== Mouse bone marrow-derived macrophage proteome sampled every 2 hours from 16 to 62 hours after serum shock (rows 1–102 of 1233) ==

Mouse macrophages were grown from bone marrow and given a brief pulse of high serum. This is a standard way to reset and synchronize the circadian clock across cells in culture. Whole-cell protein was then collected every 2 hours from 16 to 62 hours after the shock, covering about two circadian cycles. Each time course was run independently, and samples were distributed randomly across tandem mass tag multiplexes linked by a shared pooled reference.

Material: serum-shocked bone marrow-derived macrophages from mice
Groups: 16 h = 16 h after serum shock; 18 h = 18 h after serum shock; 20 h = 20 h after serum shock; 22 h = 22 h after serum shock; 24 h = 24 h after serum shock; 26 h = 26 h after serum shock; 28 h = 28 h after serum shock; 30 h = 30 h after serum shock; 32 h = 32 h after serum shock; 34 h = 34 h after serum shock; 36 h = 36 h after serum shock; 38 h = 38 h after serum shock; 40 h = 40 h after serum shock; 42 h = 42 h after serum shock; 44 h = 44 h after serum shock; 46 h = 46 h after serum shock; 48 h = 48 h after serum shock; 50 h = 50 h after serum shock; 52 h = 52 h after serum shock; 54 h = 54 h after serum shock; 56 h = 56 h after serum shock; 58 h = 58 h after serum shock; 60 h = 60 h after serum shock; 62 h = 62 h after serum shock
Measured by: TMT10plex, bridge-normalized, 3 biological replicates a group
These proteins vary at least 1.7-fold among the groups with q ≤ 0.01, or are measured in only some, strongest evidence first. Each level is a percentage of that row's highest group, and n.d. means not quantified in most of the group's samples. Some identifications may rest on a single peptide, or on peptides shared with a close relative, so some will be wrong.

gene,protein_name,16 h,18 h,20 h,22 h,24 h,26 h,28 h,30 h,32 h,34 h,36 h,38 h,40 h,42 h,44 h,46 h,48 h,50 h,52 h,54 h,56 h,58 h,60 h,62 h
Tk1,"Thymidine kinase, cytosolic",63,74,100,97,80,65,52,42,50,26,28,23,14,4,8,6,4,5,6,3,3,2,4,10
Rrm2,Ribonucleoside-diphosphate reductase subunit M2,57,77,100,88,78,63,46,40,46,32,15,16,11,5,8,7,5,3,6,3,5,4,3,6
Ube2c,Ubiquitin-conjugating enzyme E2 C,49,72,100,72,93,81,78,80,98,72,49,68,46,23,25,21,14,11,7,7,6,10,4,5
Uhrf1,E3 ubiquitin-protein ligase UHRF1,84,100,99,98,68,77,48,41,46,37,26,24,19,9,8,9,10,7,10,4,7,6,4,4
Gmnn,Geminin,57,100,86,87,59,55,42,44,45,43,20,23,17,9,10,11,13,12,5,6,5,6,8,8
Slfn9,Schlafen family member 9,77,82,95,100,83,74,58,62,68,47,34,41,31,23,20,16,16,13,15,16,10,12,13,11
Nuf2,Kinetochore protein Nuf2,44,70,84,93,100,90,79,77,96,72,57,61,47,28,24,22,18,16,12,15,18,14,8,10
Racgap1,Rac GTPase-activating protein 1,41,73,81,84,83,90,83,75,100,80,53,57,40,21,15,19,17,19,7,6,6,7,6,9
Hmmr,Hyaluronan mediated motility receptor,37,72,80,81,93,97,80,79,100,61,51,56,36,21,18,22,16,14,9,9,9,12,7,9
Cdca3,Cell division cycle-associated protein 3,32,63,77,91,82,100,65,70,95,78,34,54,31,18,16,15,11,9,8,7,6,8,9,6
Birc5,Baculoviral IAP repeat-containing protein 5,37,81,89,96,100,85,84,83,95,77,57,76,41,22,16,27,11,21,9,7,7,10,7,10
Kif11,Kinesin-like protein KIF11,40,57,78,82,81,94,73,81,100,73,56,61,39,22,21,27,19,14,11,8,12,14,10,11
Nusap1,Nucleolar and spindle-associated protein 1,37,71,81,86,96,96,100,98,98,92,49,76,41,24,21,30,17,12,10,8,8,12,8,8
Ccnb1,G2/mitotic-specific cyclin-B1,44,73,79,80,78,92,74,82,100,68,40,45,29,14,17,21,12,9,9,7,11,12,7,12
Pclaf,PCNA-associated factor,50,100,93,99,95,41,34,30,32,22,19,10,n.d.,3,3,4,n.d.,8,3,1,1,6,<1,<1
Ndc80,Kinetochore protein NDC80 homolog,46,81,86,100,79,91,71,72,89,73,47,54,38,23,20,25,18,12,13,15,13,15,13,11
Cdca8,Borealin,40,59,69,76,86,98,75,80,100,70,54,65,50,22,17,21,14,12,13,6,8,10,6,15
Gtse1,G2 and S phase-expressed protein 1,43,75,85,100,77,73,61,77,87,75,42,56,36,28,13,27,14,11,9,6,9,9,10,9
Prc1,Protein regulator of cytokinesis 1,32,48,65,58,73,76,71,69,100,69,45,52,31,20,20,20,14,14,11,10,10,14,11,12
Bub1b,Mitotic checkpoint serine/threonine-protein kinase BUB1 beta,49,81,89,84,100,84,79,74,96,63,51,65,37,22,25,17,21,18,15,14,17,22,13,17
Tpx2,Targeting protein for Xklp2,43,80,100,98,97,92,78,77,94,64,49,59,38,22,19,24,15,13,10,10,11,18,9,12
Top2a,DNA topoisomerase 2-alpha,53,67,87,81,84,95,88,85,100,78,64,76,57,34,30,29,29,23,17,16,17,20,13,16
Fcgrt,IgG receptor FcRn large subunit p51,15,15,15,14,17,20,20,21,23,22,34,33,38,55,64,54,69,80,92,95,95,72,100,99
Kif20a,Kinesin-like protein KIF20A,30,53,68,69,77,85,79,76,100,68,48,59,39,24,22,22,19,15,10,10,11,15,10,11
Chaf1b,Chromatin assembly factor 1 subunit B,69,98,100,94,84,74,64,57,70,51,53,67,49,37,27,30,24,23,23,24,20,21,18,14
Cdca2,Cell division cycle-associated protein 2,43,79,96,92,77,73,78,100,96,62,47,37,31,n.d.,19,18,12,6,7,n.d.,14,17,5,4
Kif23,Kinesin-like protein KIF23,28,44,53,58,56,80,70,85,100,77,52,67,51,23,19,25,18,18,10,9,8,12,8,15
Ccnd1,G1/S-specific cyclin-D1,100,53,57,36,19,15,n.d.,n.d.,n.d.,10,n.d.,n.d.,5,n.d.,3,3,6,n.d.,8,n.d.,4,n.d.,5,4
Cyp51a1,Lanosterol 14-alpha demethylase,95,83,93,100,79,72,58,55,53,54,33,41,33,27,25,29,26,22,25,24,21,25,18,19
Timeless,Protein timeless homolog,85,99,99,100,89,80,64,64,67,52,52,58,46,30,26,31,26,27,21,21,22,22,16,20
Spc24,Kinetochore protein Spc24,34,79,93,65,89,87,70,82,100,75,45,70,47,33,30,30,n.d.,36,17,24,21,26,11,12
Fam111a,Serine protease FAM111A,53,74,91,100,83,60,59,60,70,56,27,30,24,12,15,17,16,13,7,5,7,14,10,10
Pdcd4,Programmed cell death protein 4,20,16,24,23,38,40,61,65,63,73,81,70,84,87,83,93,100,88,82,84,95,72,76,66
Adam8,Disintegrin and metalloproteinase domain-containing protein 8,100,81,69,76,49,47,40,38,34,30,22,28,23,20,17,20,17,23,18,15,15,21,18,19
Dck,Deoxycytidine kinase,100,88,83,87,79,67,49,46,42,32,34,27,25,19,24,20,25,25,18,21,21,15,22,22
Hells,Lymphocyte-specific helicase,85,100,96,88,65,66,47,42,51,35,31,37,28,25,17,18,18,14,14,25,12,16,11,10
Rad51ap1,RAD51-associated protein 1,71,78,89,76,71,100,70,77,78,67,46,68,68,35,26,28,31,19,20,19,14,18,9,12
Ttk,Dual specificity protein kinase TTK,52,65,75,84,65,88,72,73,100,65,52,58,45,28,26,28,20,18,19,16,14,16,13,15
Incenp,Inner centromere protein,47,74,89,100,91,90,74,79,91,69,74,54,42,22,17,22,12,23,5,8,8,9,7,8
Hjurp,Holliday junction recognition protein,33,66,76,83,94,84,81,99,95,100,50,69,42,26,15,20,14,16,13,12,14,12,10,13
Bub1,Mitotic checkpoint serine/threonine-protein kinase BUB1,61,97,100,81,82,63,57,n.d.,82,51,37,n.d.,23,n.d.,11,n.d.,13,n.d.,8,n.d.,4,n.d.,n.d.,n.d.
Dlgap5,Disks large-associated protein 5,61,90,93,93,93,100,74,77,97,72,58,75,50,30,32,33,24,24,18,23,17,20,18,16
Nsd2,Histone-lysine N-methyltransferase NSD2,75,100,92,95,71,72,60,58,60,42,45,45,38,30,29,34,32,34,26,26,26,24,27,26
Pltp,Phospholipid transfer protein,19,15,17,21,24,28,30,33,33,43,39,54,50,61,65,62,76,66,62,71,65,57,100,84
Clspn,Claspin,66,100,90,99,78,57,38,n.d.,n.d.,26,19,n.d.,12,n.d.,6,n.d.,4,n.d.,n.d.,n.d.,6,n.d.,n.d.,n.d.
Spdl1,Protein Spindly,43,63,77,85,78,100,59,60,75,67,31,43,31,27,18,25,17,10,15,11,11,13,19,15
Cyp27a1,"Sterol 26-hydroxylase, mitochondrial",14,13,17,19,15,21,31,29,24,35,31,27,45,72,66,63,83,53,92,92,100,83,72,84
Kpna2,Importin subunit alpha-1,59,80,100,89,90,78,70,62,71,55,38,56,46,22,25,24,25,19,17,15,20,21,16,19
Tacc3,Transforming acidic coiled-coil-containing protein 3,58,73,78,92,84,96,78,84,100,82,61,64,46,30,24,32,30,19,20,18,16,21,15,19
Filip1l,Filamin A-interacting protein 1-like,100,83,84,79,60,42,38,37,39,33,28,27,25,23,28,27,27,21,24,26,22,24,30,24
Mastl,Serine/threonine-protein kinase greatwall,51,83,88,76,100,89,81,78,92,68,64,79,55,38,35,49,28,18,19,21,17,26,15,19
Cdk1,Cyclin-dependent kinase 1,72,77,100,84,96,93,82,78,97,77,70,73,77,49,38,46,35,30,27,27,22,23,17,17
Ybx3,Y-box-binding protein 3,82,100,86,84,72,71,55,49,56,51,39,43,33,32,27,32,27,24,30,28,27,30,27,23
Diaph3,Protein diaphanous homolog 3,56,84,96,90,98,99,82,85,100,70,56,60,46,25,34,26,26,17,22,13,18,21,13,16
Csf1r,Macrophage colony-stimulating factor 1 receptor,17,21,20,25,31,34,36,39,38,37,61,60,71,73,77,88,69,73,75,78,69,59,83,100
Anln,Anillin,46,74,89,90,96,96,83,96,100,72,51,60,38,35,23,28,15,12,10,23,19,17,11,10
Fcgr2,Low affinity immunoglobulin gamma Fc region receptor II,26,23,29,21,24,28,33,34,35,42,37,46,38,69,48,53,56,50,78,76,93,81,93,100
Cdkn1b,Cyclin-dependent kinase inhibitor 1B,22,23,28,21,34,28,48,54,47,57,69,53,74,85,80,100,89,90,82,88,84,84,100,88
Plau,Urokinase-type plasminogen activator,100,64,76,60,42,36,38,26,29,31,30,15,19,13,10,12,17,19,13,14,14,17,12,14
Iqgap3,IQ motif containing GTPase activating protein 3,59,72,92,82,82,91,82,85,100,70,65,72,61,41,32,34,36,35,26,26,23,25,18,19
Gns,N-acetylglucosamine-6-sulfatase,27,29,27,30,32,32,30,32,32,34,38,41,41,48,47,52,55,58,67,70,72,64,95,100
Pbk,Lymphokine-activated killer T-cell-originated protein kinase,61,78,95,88,100,82,73,72,85,70,77,76,56,40,29,42,34,25,23,24,24,26,19,19
Retreg1,Reticulophagy regulator 1,89,92,100,63,67,40,36,27,37,33,27,24,20,20,21,25,26,25,23,23,31,36,24,28
Cdca5,Sororin,58,84,86,100,83,95,74,95,95,95,51,44,41,24,24,23,21,15,23,11,11,11,13,17
Man2b1,Lysosomal alpha-mannosidase,24,24,25,26,26,29,29,29,29,32,32,36,39,42,49,48,52,52,58,60,63,57,82,100
Aurkb,Aurora kinase B,42,67,86,82,100,100,77,86,100,73,50,61,41,n.d.,18,19,22,15,23,n.d.,17,11,11,11
Anpep,Aminopeptidase N,36,37,31,38,35,39,39,41,43,39,47,49,49,54,57,55,70,63,67,65,74,74,93,100
Knstrn,Small kinetochore-associated protein,42,60,64,65,73,69,75,79,100,79,71,n.d.,66,38,21,42,28,n.d.,15,18,10,14,10,11
Hmox1,Heme oxygenase 1,71,100,71,76,56,58,36,36,30,26,20,29,21,22,18,21,20,19,23,25,21,22,28,22
Entpd1,Ectonucleoside triphosphate diphosphohydrolase 1,32,33,35,37,35,40,47,48,41,53,54,52,60,82,68,72,82,74,90,100,94,100,88,93
D17H6S56E-5,"DNA segment, Chr 17, human D6S56E 5",63,99,100,99,66,63,54,59,55,49,37,54,43,23,28,35,29,27,18,16,18,18,18,34
Cdk14,Cyclin-dependent kinase 14,100,70,71,79,74,66,60,51,49,42,52,41,44,35,35,29,37,35,28,24,27,30,24,31
Ccna2,Cyclin-A2,35,46,91,70,88,79,79,87,100,62,31,39,28,n.d.,17,14,13,7,n.d.,n.d.,n.d.,6,6,7
Csf2ra,Granulocyte-macrophage colony-stimulating factor receptor subunit alpha,82,100,71,64,63,63,42,43,42,41,n.d.,31,29,n.d.,20,15,24,22,22,n.d.,18,25,19,16
Pole,DNA polymerase epsilon catalytic subunit A,72,90,100,85,80,71,66,62,78,59,48,43,45,26,30,30,45,43,14,16,26,26,14,21
Ska3,SKA complex subunit 3,61,81,91,96,100,99,77,86,90,90,58,76,52,30,25,42,36,19,18,15,14,14,18,19
Siae,Sialate O-acetylesterase,26,28,32,28,29,26,26,32,26,33,35,34,37,46,46,44,47,51,58,58,67,58,84,100
Ect2,Protein ECT2,62,73,97,88,94,95,81,77,100,88,62,62,49,27,33,23,27,41,17,14,15,16,17,20
Asf1b,Histone chaperone ASF1B,47,96,100,95,87,96,73,58,86,48,60,49,40,22,27,23,21,20,13,14,13,11,11,18
Plin2,Perilipin-2,46,41,25,23,21,18,18,19,17,18,17,22,20,29,29,25,42,48,40,51,48,35,78,100
Chaf1a,Chromatin assembly factor 1 subunit A,76,93,87,100,72,89,73,72,72,54,60,82,52,36,44,39,31,24,24,26,21,23,23,18
Atad2,ATPase family AAA domain-containing protein 2,70,90,100,85,77,75,58,59,59,54,42,42,33,28,26,27,30,35,29,28,28,33,28,27
Cpq,Carboxypeptidase Q,35,31,35,37,37,37,44,43,38,46,46,48,50,60,56,60,66,74,75,78,86,77,100,100
Bcl2l11,Bcl-2-like protein 11,27,22,29,26,30,34,42,49,48,51,41,52,54,56,71,65,78,75,70,71,82,71,100,71
Cgnl1,Cingulin-like protein 1,100,90,85,85,75,60,64,59,52,51,46,55,35,32,32,32,33,36,26,25,25,30,29,24
Gab1,GRB2-associated-binding protein 1,26,28,28,25,28,30,39,42,34,40,41,51,54,64,59,61,81,73,94,96,100,73,100,83
Ckap2,Cytoskeleton-associated protein 2,35,52,65,70,84,79,69,81,100,67,57,71,53,n.d.,24,24,21,15,20,n.d.,15,18,14,10
Ccnb2,G2/mitotic-specific cyclin-B2,28,60,66,72,79,60,81,93,100,45,40,44,32,n.d.,24,14,20,15,23,n.d.,38,29,8,8
Kif22,Kinesin-like protein KIF22,41,66,90,100,94,98,89,84,92,75,49,59,42,44,22,24,20,17,19,38,9,20,18,15
Ckap2l,Cytoskeleton-associated protein 2-like,42,65,78,72,77,95,70,82,100,71,49,56,36,n.d.,29,28,19,17,9,n.d.,10,13,16,15
Cpd,Carboxypeptidase D,100,76,77,80,65,57,36,41,38,37,28,32,30,23,29,26,25,26,31,25,28,33,32,33
Cd72,B-cell differentiation antigen CD72,100,100,88,81,72,71,62,56,52,53,49,49,38,28,38,32,36,37,32,25,22,22,26,32
Kif18b,Kinesin-like protein KIF18B,27,50,73,56,95,66,65,62,100,61,39,46,27,23,29,23,15,7,10,12,7,11,11,12
Mfge8,Lactadherin,17,17,18,20,23,25,23,22,23,32,26,33,34,38,31,37,34,41,54,51,66,100,66,75
Brca1,Breast cancer type 1 susceptibility protein homolog,68,81,89,93,74,81,72,65,100,56,53,46,35,19,32,32,19,15,18,16,18,20,18,15
Tbc1d4,TBC1 domain family member 4,34,29,38,36,35,42,49,52,50,49,55,57,63,74,63,81,82,78,96,98,97,91,90,100
Knl1,Outer kinetochore KNL1 complex subunit KNL1,50,79,97,72,88,92,71,100,99,80,61,75,49,n.d.,27,24,34,26,24,n.d.,14,25,20,11
Pcna,Proliferating cell nuclear antigen,86,98,99,100,90,91,69,70,70,70,66,64,54,43,37,45,36,33,32,36,28,33,29,32
Ggh,Gamma-glutamyl hydrolase,29,32,27,29,32,31,33,35,34,36,37,42,46,51,51,70,60,62,66,71,74,62,89,100
Dusp6,Dual specificity protein phosphatase 6,100,95,89,63,61,40,27,29,29,25,21,21,18,n.d.,18,19,17,17,16,n.d.,9,14,21,25
Ctla2a,Protein CTLA-2-alpha,100,100,92,89,62,71,44,38,34,39,36,35,28,25,30,31,16,22,24,26,23,22,22,21
Kif2c,Kinesin-like protein KIF2C,41,61,79,69,91,75,100,96,98,76,76,91,82,54,39,49,41,40,26,27,21,24,21,19

Most prominent are DNA-replication and mitosis proteins such as Tk1, Rrm2, Ccnb1, Top2a, Birc5 and kinetochore components. They are highest between about 20 and 32 hours after the shock and fall to low levels from about 42 hours onward, and cyclin D1 peaks at the earliest time point. This pattern fits a serum-triggered wave of proliferation that subsides, not a daily rhythm, and it sits on top of any circadian oscillation. The IgG receptor FcRn (Fcgrt) rises steadily over the same period.